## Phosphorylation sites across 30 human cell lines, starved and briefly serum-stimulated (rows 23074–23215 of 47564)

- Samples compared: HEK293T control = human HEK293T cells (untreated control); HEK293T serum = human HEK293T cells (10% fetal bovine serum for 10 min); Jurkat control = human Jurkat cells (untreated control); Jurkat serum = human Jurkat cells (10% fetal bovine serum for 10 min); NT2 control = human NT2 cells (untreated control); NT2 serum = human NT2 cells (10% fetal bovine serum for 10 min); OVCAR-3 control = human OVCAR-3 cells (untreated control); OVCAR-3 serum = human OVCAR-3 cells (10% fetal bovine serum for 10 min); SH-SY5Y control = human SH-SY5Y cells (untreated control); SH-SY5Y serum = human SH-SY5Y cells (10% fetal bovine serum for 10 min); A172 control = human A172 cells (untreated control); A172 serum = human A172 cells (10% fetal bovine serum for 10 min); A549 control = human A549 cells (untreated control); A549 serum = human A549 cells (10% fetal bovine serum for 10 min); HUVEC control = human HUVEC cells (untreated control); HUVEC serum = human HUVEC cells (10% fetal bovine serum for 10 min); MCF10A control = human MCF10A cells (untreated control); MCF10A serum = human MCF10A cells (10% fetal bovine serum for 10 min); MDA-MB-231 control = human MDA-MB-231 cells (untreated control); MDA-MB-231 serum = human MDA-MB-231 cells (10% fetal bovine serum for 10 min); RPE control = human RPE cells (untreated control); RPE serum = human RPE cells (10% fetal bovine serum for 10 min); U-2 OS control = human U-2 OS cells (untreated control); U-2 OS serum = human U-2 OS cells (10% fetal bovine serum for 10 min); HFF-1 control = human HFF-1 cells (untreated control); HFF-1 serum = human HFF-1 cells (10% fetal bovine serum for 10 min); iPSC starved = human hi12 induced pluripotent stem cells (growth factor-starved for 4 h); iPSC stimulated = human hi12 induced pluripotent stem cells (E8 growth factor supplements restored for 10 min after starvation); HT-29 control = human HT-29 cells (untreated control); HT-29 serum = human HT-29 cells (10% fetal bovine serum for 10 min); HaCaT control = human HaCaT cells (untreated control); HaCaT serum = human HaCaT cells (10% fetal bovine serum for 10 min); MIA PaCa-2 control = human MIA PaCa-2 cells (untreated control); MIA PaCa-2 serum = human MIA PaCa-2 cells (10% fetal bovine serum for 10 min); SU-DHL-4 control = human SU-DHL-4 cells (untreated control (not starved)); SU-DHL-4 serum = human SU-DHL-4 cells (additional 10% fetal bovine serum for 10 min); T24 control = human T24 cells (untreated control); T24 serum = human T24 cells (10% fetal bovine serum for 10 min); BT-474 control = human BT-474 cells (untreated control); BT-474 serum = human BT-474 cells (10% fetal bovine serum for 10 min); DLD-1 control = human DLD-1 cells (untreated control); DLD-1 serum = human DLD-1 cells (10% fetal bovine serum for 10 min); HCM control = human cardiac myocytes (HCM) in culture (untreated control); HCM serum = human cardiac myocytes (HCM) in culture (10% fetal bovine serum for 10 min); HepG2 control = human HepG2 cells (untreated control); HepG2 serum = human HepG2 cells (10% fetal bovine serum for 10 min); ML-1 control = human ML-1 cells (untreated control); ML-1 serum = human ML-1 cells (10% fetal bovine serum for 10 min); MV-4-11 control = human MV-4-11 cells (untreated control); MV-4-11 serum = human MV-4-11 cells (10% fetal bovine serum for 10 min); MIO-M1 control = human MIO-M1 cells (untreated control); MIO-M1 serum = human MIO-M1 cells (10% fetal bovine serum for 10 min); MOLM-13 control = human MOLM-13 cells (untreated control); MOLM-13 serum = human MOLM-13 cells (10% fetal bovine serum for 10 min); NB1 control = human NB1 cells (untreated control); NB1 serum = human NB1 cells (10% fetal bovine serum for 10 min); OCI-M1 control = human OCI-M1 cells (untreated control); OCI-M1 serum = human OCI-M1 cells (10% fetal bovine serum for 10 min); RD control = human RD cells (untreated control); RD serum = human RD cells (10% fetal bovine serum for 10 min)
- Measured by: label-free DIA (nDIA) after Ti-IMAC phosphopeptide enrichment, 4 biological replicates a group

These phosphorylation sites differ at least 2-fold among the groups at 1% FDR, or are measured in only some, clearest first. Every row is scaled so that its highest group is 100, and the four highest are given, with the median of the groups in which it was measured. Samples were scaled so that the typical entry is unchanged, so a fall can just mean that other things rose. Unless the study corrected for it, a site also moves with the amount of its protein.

ICE2 S326 [Q659A1]: iPSC starved (100), iPSC stimulated (98), NT2 control (81), NT2 serum (73), median of 20 (28); ZEB1 T702 [P37275]: HFF-1 control (100), HUVEC control (73), HUVEC serum (64), HFF-1 serum (63), median of 38 (20); RPA1 S135 [P27694]: T24 control (100), iPSC stimulated (89), iPSC starved (82), HEK293T serum (66), median of 60 (40); EEIG1 S372 [Q5T9C2]: A172 serum (100), A172 control (65), SU-DHL-4 serum (60), SU-DHL-4 control (54), median of 12 (20); KDM2B S57 [Q8NHM5]: iPSC stimulated (100), iPSC starved (37), NT2 serum (33), Jurkat serum (11), median of 22 (5); POF1B S56 [Q8WVV4]: HT-29 serum (100), BT-474 serum (67), BT-474 control (56), HT-29 control (55), median of 14 (12); TCF4 S318 [P15884]: SH-SY5Y serum (100), SH-SY5Y control (54), MV-4-11 control (42), T24 control (33), median of 8 (32); MYO9A S1219 [B2RTY4]: SU-DHL-4 serum (100), SU-DHL-4 control (83), HT-29 control (80), HCM control (75), median of 26 (24); ZNF395 S376 [Q9H8N7]: HCM serum (100), MCF10A serum (77), MV-4-11 serum (36), HCM control (32), median of 16 (13); CLDN23 S204 [Q96B33]: ML-1 serum (100), ML-1 control (100), HFF-1 control (79), HFF-1 serum (72), median of 26 (19); KCNH2 S1029 [Q12809]: NB1 control (100), SH-SY5Y control (70), NB1 serum (61), SH-SY5Y serum (47), median of 10 (10); DPYSL5 S532 [Q9BPU6]: SH-SY5Y serum (100), SH-SY5Y control (94), HEK293T serum (39), NB1 control (38), median of 8 (35); MACF1 S1122 [Q9UPN3]: RD control (100), iPSC starved (87), RD serum (85), iPSC stimulated (70), median of 30 (14); PSMD4 T65 [P55036]: OCI-M1 serum (100), OCI-M1 control (69), MDA-MB-231 control (32), HaCaT control (19), median of 18 (8); CASP8AP2 S1270 [Q9UKL3]: Jurkat control (100), Jurkat serum (93), MV-4-11 serum (43), SU-DHL-4 serum (34), median of 18 (19); BIRC6 S590 [Q9NR09]: HT-29 control (100), HT-29 serum (65), HEK293T control (65), T24 control (57), median of 16 (24); MED1 T805 [Q15648]: BT-474 control (100), BT-474 serum (97), HaCaT serum (85), MV-4-11 serum (84), median of 60 (33); RABL6 S492 [Q3YEC7]: HaCaT control (100), HT-29 control (92), HT-29 serum (90), HepG2 control (85), median of 60 (41); NRG1 S511 [Q02297]: A549 serum (100), A549 control (61), NB1 serum (26), NB1 control (23), median of 20 (10); SPIRE2 S440 [Q8WWL2]: HepG2 serum (100), MIA PaCa-2 serum (98), ML-1 serum (95), ML-1 control (93), median of 46 (36); BAG2 S66 [O95816]: OCI-M1 control (100), OCI-M1 serum (91), SU-DHL-4 serum (69), MOLM-13 serum (59), median of 20 (11); APC S107 [P25054]: OVCAR-3 control (100), HT-29 control (45), U-2 OS control (38), A549 serum (35), median of 36 (13); CDCA8 S250 [Q53HL2]: MIO-M1 serum (100), BT-474 serum (56), MDA-MB-231 serum (54), BT-474 control (45), median of 30 (14).
JCAD S1044 [Q9P266]: HFF-1 control (100), HFF-1 serum (70), HUVEC control (37), HUVEC serum (27), median of 26 (9); CDCA2 S98 [Q69YH5]: MOLM-13 serum (100), MOLM-13 control (87), NT2 control (75), OVCAR-3 control (70), median of 36 (37); DOCK2 S838 [Q92608]: SU-DHL-4 control (100), SU-DHL-4 serum (77), OCI-M1 serum (34), OCI-M1 control (34), median of 10 (11); CARHSP1 S32 [Q9Y2V2]: SU-DHL-4 control (100), Jurkat control (90), SU-DHL-4 serum (90), SH-SY5Y control (64), median of 60 (25); CARHSP1 S30 [Q9Y2V2]: SU-DHL-4 control (100), Jurkat control (90), SU-DHL-4 serum (90), SH-SY5Y control (63), median of 60 (25); NADK S48 [O95544]: HUVEC serum (100), HUVEC control (81), MIA PaCa-2 serum (67), MIA PaCa-2 control (58), median of 60 (32); MPDZ S483 [O75970]: A172 serum (100), A172 control (100), A549 control (71), A549 serum (68), median of 40 (38); TENM3 S207 [Q9P273]: U-2 OS serum (100), U-2 OS control (93), A172 serum (46), A172 control (30), median of 14 (10); KIF23 S363 [Q02241]: HCM control (100), HCM serum (96), MIO-M1 control (26), MIO-M1 serum (22), median of 10 (6); IKZF4 Y494 [Q9H2S9]: OCI-M1 control (100), OCI-M1 serum (62), MV-4-11 control (30), MV-4-11 serum (23), median of 14 (9); MRTO4 S80 [Q9UKD2]: HepG2 serum (100), HepG2 control (92), DLD-1 control (90), SU-DHL-4 serum (86), median of 60 (33); MSN Y228 [P26038]: RPE serum (100), OCI-M1 control (96), OCI-M1 serum (93), Jurkat serum (50), median of 24 (23); NCOR2 Y91 [Q9Y618]: HFF-1 control (100), HFF-1 serum (75), ML-1 control (69), RPE control (41), median of 18 (7); TRIP10 S378 [Q15642]: OVCAR-3 control (100), OVCAR-3 serum (65), HFF-1 serum (49), ML-1 control (40), median of 10 (38); MYPN S644 [Q86TC9]: MIA PaCa-2 serum (100), MIA PaCa-2 control (92), RD control (13), RD serum (6), median of 6 (6); GFPT1 S261 [Q06210]: HFF-1 control (100), HepG2 control (99), HepG2 serum (93), HT-29 serum (91), median of 60 (32); NCOA2 S565 [Q15596]: HT-29 serum (100), HFF-1 serum (95), MOLM-13 serum (83), SH-SY5Y control (80), median of 60 (41); ARID3B T550 [Q8IVW6]: iPSC starved (100), iPSC stimulated (96), NT2 control (89), NT2 serum (81), median of 10 (8); NDC1 S406 [Q9BTX1]: MIO-M1 serum (100), T24 control (98), U-2 OS control (94), A172 control (92), median of 60 (50); ZNF708 S544 [P17019]: iPSC starved (100), iPSC stimulated (94), HEK293T control (20), HEK293T serum (11), median of 14 (9); S100A14 S77 [Q9HCY8]: MCF10A control (100), MCF10A serum (77), HaCaT control (29), HaCaT serum (27), median of 10 (7); TP53BP1 T591 [Q12888]: RD control (100), ML-1 serum (99), ML-1 control (99), RD serum (98), median of 50 (28); INCENP S197 [Q9NQS7]: Jurkat serum (100), Jurkat control (97), iPSC stimulated (68), OCI-M1 control (48), median of 26 (24).
EHD3 S456 [Q9NZN3]: OVCAR-3 serum (100), OVCAR-3 control (76), iPSC stimulated (64), U-2 OS serum (56), median of 32 (9); NCOR1 S2023 [O75376]: MV-4-11 control (100), SU-DHL-4 control (95), MV-4-11 serum (63), SU-DHL-4 serum (60), median of 18 (23); RPL26 S9 [P61254]: MOLM-13 serum (100), MOLM-13 control (79), SU-DHL-4 control (44), MV-4-11 control (35), median of 24 (6); INO80C S48 [Q6PI98]: DLD-1 serum (100), MV-4-11 control (36), MV-4-11 serum (33), MIO-M1 serum (33), median of 24 (5); EPS8 T620 [Q12929]: HCM control (100), RD serum (83), MIO-M1 control (62), RD control (52), median of 20 (16); SLX4 T1476 [Q8IY92]: MOLM-13 control (100), MV-4-11 control (87), MOLM-13 serum (82), MV-4-11 serum (75), median of 26 (25); KIF11 T926 [P52732]: MIA PaCa-2 control (100), iPSC stimulated (99), HaCaT serum (98), MIA PaCa-2 serum (96), median of 58 (48); ZC3H14 S409 [Q6PJT7]: SU-DHL-4 control (100), SU-DHL-4 serum (80), BT-474 control (77), HaCaT control (77), median of 60 (32); FAM169A S285 [Q9Y6X4]: HepG2 control (100), HepG2 serum (98), HEK293T serum (23), iPSC starved (20), median of 12 (12); TENT2 T101 [Q6PIY7]: OCI-M1 serum (100), OCI-M1 control (96), MOLM-13 serum (90), MV-4-11 serum (89), median of 56 (18); NUP155 S914 [O75694]: HepG2 serum (100), HepG2 control (98), SU-DHL-4 serum (39), SU-DHL-4 control (35), median of 12 (13); FAM76B S193 [Q5HYJ3]: Jurkat serum (100), Jurkat control (82), SU-DHL-4 serum (70), SH-SY5Y serum (67), median of 60 (38); PRKRA S18 [O75569]: HCM serum (100), RPE serum (86), HCM control (74), HFF-1 serum (69), median of 60 (26); DCAF5 S648 [Q96JK2]: BT-474 serum (100), BT-474 control (97), MCF10A control (95), HUVEC control (93), median of 58 (44); SRPK1 S296 [Q96SB4]: iPSC stimulated (100), Jurkat serum (95), DLD-1 serum (69), DLD-1 control (68), median of 20 (22); TOP2A S1374 [P11388]: HEK293T control (100), MIA PaCa-2 control (94), HaCaT serum (91), MIA PaCa-2 serum (78), median of 22 (35); PHF12 S142 [Q96QT6]: MV-4-11 control (100), MV-4-11 serum (81), HaCaT serum (38), T24 serum (18), median of 14 (5); KRT18 S44 [P05783]: HT-29 serum (100), HT-29 control (91), A549 control (68), OVCAR-3 control (45), median of 26 (20); SORT1 S814 [Q99523]: U-2 OS control (100), A172 serum (85), HepG2 serum (79), RPE serum (55), median of 36 (15); CLASRP S456 [Q8N2M8]: SU-DHL-4 control (100), SU-DHL-4 serum (96), HaCaT control (76), MIA PaCa-2 control (56), median of 14 (23); HMGN4 S29 [O00479]: OVCAR-3 serum (100), OVCAR-3 control (63), HCM control (54), HCM serum (39), median of 30 (19); MIS18BP1 T993 [Q6P0N0]: iPSC stimulated (100), MOLM-13 control (67), OCI-M1 serum (59), MDA-MB-231 serum (55), median of 20 (32); CDCA3 S68 [Q99618]: NT2 serum (100), NT2 control (92), T24 control (83), MDA-MB-231 control (82), median of 60 (26).
BAZ2A S135 [Q9UIF9]: HT-29 serum (100), HT-29 control (96), SU-DHL-4 control (89), NT2 control (84), median of 58 (44); FRMD4A S374 [Q9P2Q2]: HCM serum (100), HCM control (52), RPE serum (30), RPE control (28), median of 12 (10); NCOA3 S694 [Q9Y6Q9]: BT-474 serum (100), BT-474 control (98), HaCaT serum (46), A549 control (46), median of 32 (11); KMT2D T4629 [O14686]: MV-4-11 control (100), MV-4-11 serum (84), Jurkat control (49), Jurkat serum (29), median of 10 (14); PAXBP1 S62 [Q9Y5B6]: SU-DHL-4 serum (100), SU-DHL-4 control (97), Jurkat control (96), Jurkat serum (91), median of 14 (70); ZNF496 S221 [Q96IT1]: NT2 control (100), NT2 serum (66), NB1 control (57), BT-474 control (36), median of 36 (11); SOCS6 S165 [O14544]: HCM control (100), BT-474 control (87), BT-474 serum (58), RPE control (54), median of 26 (9); HSPA1A S362 [P0DMV8]: HEK293T serum (100), HEK293T control (81), A549 control (28), HaCaT control (27), median of 18 (12); CDK13 S342 [Q14004]: SU-DHL-4 serum (100), Jurkat control (63), SU-DHL-4 control (59), SH-SY5Y control (49), median of 18 (10); CASP8AP2 S858 [Q9UKL3]: Jurkat serum (100), MOLM-13 serum (96), Jurkat control (90), MOLM-13 control (66), median of 20 (10); KIF13A S636 [Q9H1H9]: OVCAR-3 serum (100), HCM serum (99), HaCaT control (95), OVCAR-3 control (91), median of 52 (32); AHNAK S1414 [Q09666]: HepG2 serum (100), HaCaT serum (99), HaCaT control (69), T24 serum (55), median of 18 (17); CUL9 S930 [Q8IWT3]: SH-SY5Y serum (100), Jurkat control (97), OVCAR-3 control (89), OVCAR-3 serum (53), median of 32 (21); TSG101 S48 [Q99816]: RD serum (100), RD control (99), HUVEC control (63), NB1 control (57), median of 40 (21); PLEC S4037 [Q15149]: HCM control (100), HCM serum (53), HaCaT serum (27), HT-29 control (20), median of 18 (6); DCBLD1 T550 [Q8N8Z6]: HUVEC serum (100), HUVEC control (79), HFF-1 control (66), HFF-1 serum (64), median of 26 (21); RPRD2 S965 [Q5VT52]: NB1 serum (100), NB1 control (69), RPE serum (53), HCM serum (51), median of 60 (20); RPL30 S75 [P62888]: OCI-M1 control (100), OCI-M1 serum (84), HepG2 control (42), SU-DHL-4 control (38), median of 44 (14); SCRIB Y1360 [Q14160]: BT-474 control (100), MOLM-13 control (73), BT-474 serum (69), MV-4-11 serum (31), median of 8 (27); CARHSP1 S26 [Q9Y2V2]: SH-SY5Y control (100), HFF-1 control (93), SH-SY5Y serum (78), A549 control (75), median of 60 (25); MPLKIP T51 [Q8TAP9]: SU-DHL-4 serum (100), SU-DHL-4 control (87), Jurkat serum (82), OVCAR-3 serum (70), median of 44 (32); SEC16A S2037 [O15027]: A172 serum (100), Jurkat control (77), A172 control (68), MCF10A serum (67), median of 28 (20); PRRC2B S1395 [Q5JSZ5]: HEK293T serum (100), BT-474 serum (83), NT2 serum (78), HEK293T control (78), median of 60 (37).
BRCA2 S445 [P51587]: SH-SY5Y serum (100), Jurkat serum (73), Jurkat control (70), U-2 OS serum (64), median of 24 (20); ATP7B S348 [P35670]: MIA PaCa-2 serum (100), HepG2 control (90), HEK293T serum (73), HepG2 serum (61), median of 16 (34); SF3B1 T142 [O75533]: HEK293T serum (100), HEK293T control (86), iPSC starved (82), SH-SY5Y serum (82), median of 60 (43); XRCC1 Y211 [P18887]: A172 control (100), A549 serum (82), iPSC starved (70), HCM serum (70), median of 34 (15); KDM3B S647 [Q7LBC6]: OVCAR-3 control (100), OVCAR-3 serum (81), SH-SY5Y control (75), HEK293T control (70), median of 24 (19); NAV2 T1519 [Q8IVL1]: MIO-M1 control (100), RD control (93), RD serum (88), MIO-M1 serum (82), median of 18 (28); AFDN S1328 [P55196]: HaCaT serum (100), MCF10A serum (45), HepG2 control (31), T24 control (23), median of 18 (11); GATA4 S412 [P43694]: NB1 control (100), HepG2 control (95), NB1 serum (94), HepG2 serum (82), median of 12 (56); ABLIM3 S503 [O94929]: MCF10A control (100), HFF-1 control (60), HUVEC serum (58), MCF10A serum (55), median of 16 (6); ZNF488 S27 [Q96MN9]: HaCaT serum (100), HaCaT control (83), MIA PaCa-2 control (30), T24 control (28), median of 16 (7); LDLRAP1 S205 [Q5SW96]: ML-1 control (100), ML-1 serum (79), MIA PaCa-2 serum (32), MIA PaCa-2 control (29), median of 30 (11); DYNC1H1 S3917 [Q14204]: HFF-1 control (100), HUVEC control (58), HepG2 control (55), MCF10A control (53), median of 26 (30); HCFC1 S6 [P51610]: HT-29 serum (100), HT-29 control (96), Jurkat control (71), SU-DHL-4 control (70), median of 60 (38); TBC1D4 S787 [O60343]: Jurkat serum (100), Jurkat control (91), OCI-M1 serum (87), HT-29 control (82), median of 42 (45); SETD5 S191 [Q9C0A6]: NT2 serum (100), MOLM-13 serum (79), A172 serum (73), MOLM-13 control (68), median of 38 (32); RCOR1 S139 [Q9UKL0]: Jurkat serum (100), A549 control (94), Jurkat control (87), A549 serum (74), median of 50 (22); KDM5B S1384 [Q9UGL1]: iPSC starved (100), NT2 control (86), OCI-M1 control (85), iPSC stimulated (80), median of 46 (41); MPP1 T384 [Q00013]: OCI-M1 serum (100), OCI-M1 control (96), MOLM-13 serum (25), MOLM-13 control (21), median of 6 (21); MINK1 T565 [Q8N4C8]: HFF-1 control (100), T24 control (60), MCF10A control (57), HCM control (54), median of 56 (13); NEPRO S265 [Q6NW34]: iPSC stimulated (100), iPSC starved (99), OVCAR-3 control (83), A549 control (78), median of 60 (38); DTNB T477 [O60941]: HCM control (100), HCM serum (67), HUVEC serum (13), HUVEC control (11), median of 10 (6); DDR2 S598 [Q16832]: HCM control (100), HCM serum (81), NB1 control (54), HFF-1 serum (48), median of 16 (27); LST1 S50 [O00453]: MV-4-11 serum (100), MV-4-11 control (86), MOLM-13 serum (11), MOLM-13 control (11), median of 6 (11).
IWS1 S438 [Q96ST2]: SU-DHL-4 serum (100), SU-DHL-4 control (73), MIA PaCa-2 control (66), Jurkat control (57), median of 16 (19); SGCE T353 [O43556]: MIO-M1 control (100), MIO-M1 serum (83), ML-1 control (69), ML-1 serum (63), median of 24 (13); SH3GLB2 T142 [Q9NR46]: HaCaT control (100), HaCaT serum (96), A172 serum (54), A172 control (48), median of 32 (17); MGA S1905 [Q8IWI9]: HEK293T serum (100), A549 serum (79), Jurkat serum (73), NT2 serum (71), median of 40 (30); WHRN S685 [Q9P202]: BT-474 control (100), BT-474 serum (73), RPE control (59), ML-1 control (41), median of 26 (10); ARHGEF5 S1145 [Q12774]: BT-474 control (100), OVCAR-3 control (97), OVCAR-3 serum (87), BT-474 serum (80), median of 16 (22); KMT2D S4883 [O14686]: DLD-1 serum (100), MV-4-11 serum (83), MV-4-11 control (78), SU-DHL-4 control (68), median of 58 (33); MSL1 S161 [Q68DK7]: HepG2 control (100), SU-DHL-4 control (99), BT-474 serum (97), BT-474 control (96), median of 60 (35); PTGER4 S245 [P35408]: HUVEC control (100), HUVEC serum (73), RPE control (41), Jurkat control (29), median of 20 (11); MRE11 S678 [P49959]: MIO-M1 serum (100), MIO-M1 control (84), MDA-MB-231 control (49), MDA-MB-231 serum (47), median of 30 (23); KHDRBS1 S20 [Q07666]: T24 serum (100), HCM serum (64), SU-DHL-4 serum (56), MCF10A serum (49), median of 60 (26); LMNB2 S426 [Q03252]: HaCaT control (100), T24 control (90), HaCaT serum (89), iPSC starved (79), median of 58 (44); TUBB2A T72 [Q13885]: SU-DHL-4 control (100), OCI-M1 serum (47), SU-DHL-4 serum (45), OCI-M1 control (32), median of 24 (8); FASN S2198 [P49327]: HepG2 control (100), HepG2 serum (97), OVCAR-3 control (84), OVCAR-3 serum (79), median of 60 (28); RIN2 S395 [Q8WYP3]: T24 serum (100), T24 control (62), HUVEC control (39), HUVEC serum (33), median of 28 (2); MAP1A S2092 [P78559]: HFF-1 control (100), ML-1 control (87), MIO-M1 control (34), A172 control (34), median of 22 (11); FARP1 S418 [Q9Y4F1]: ML-1 serum (100), ML-1 control (59), T24 serum (56), BT-474 serum (46), median of 26 (26); TCIM S21 [Q9NR00]: ML-1 serum (100), ML-1 control (93), HUVEC serum (66), HUVEC control (26), median of 12 (7); HIVEP1 S2303 [P15822]: HUVEC serum (100), MDA-MB-231 serum (52), HUVEC control (50), A172 control (44), median of 30 (14); PLEC S1435 [Q15149]: MDA-MB-231 serum (100), MCF10A control (99), MDA-MB-231 control (86), T24 control (83), median of 60 (30); FLNB S1991 [O75369]: HepG2 control (100), MCF10A control (49), HepG2 serum (45), RPE control (44), median of 22 (20); GOLGA2 S792 [Q08379]: MOLM-13 control (100), MOLM-13 serum (84), BT-474 serum (83), HUVEC control (78), median of 24 (28); FRY S527 [Q5TBA9]: HFF-1 serum (100), HFF-1 control (44), HT-29 control (22), HT-29 serum (12), median of 8 (9).
KCNN3 S159 [Q9UGI6]: MIO-M1 serum (100), MIO-M1 control (98), RD serum (7), RD control (4), median of 6 (4); STRN4 S53 [Q9NRL3]: iPSC stimulated (100), iPSC starved (90), RPE control (81), HFF-1 control (79), median of 60 (35); RHPN1 S16 [Q8TCX5]: iPSC stimulated (100), iPSC starved (72), U-2 OS control (30), U-2 OS serum (19), median of 16 (6); MYRF S304 [Q9Y2G1]: A549 serum (100), U-2 OS serum (35), SH-SY5Y control (14), NT2 control (12), median of 24 (7).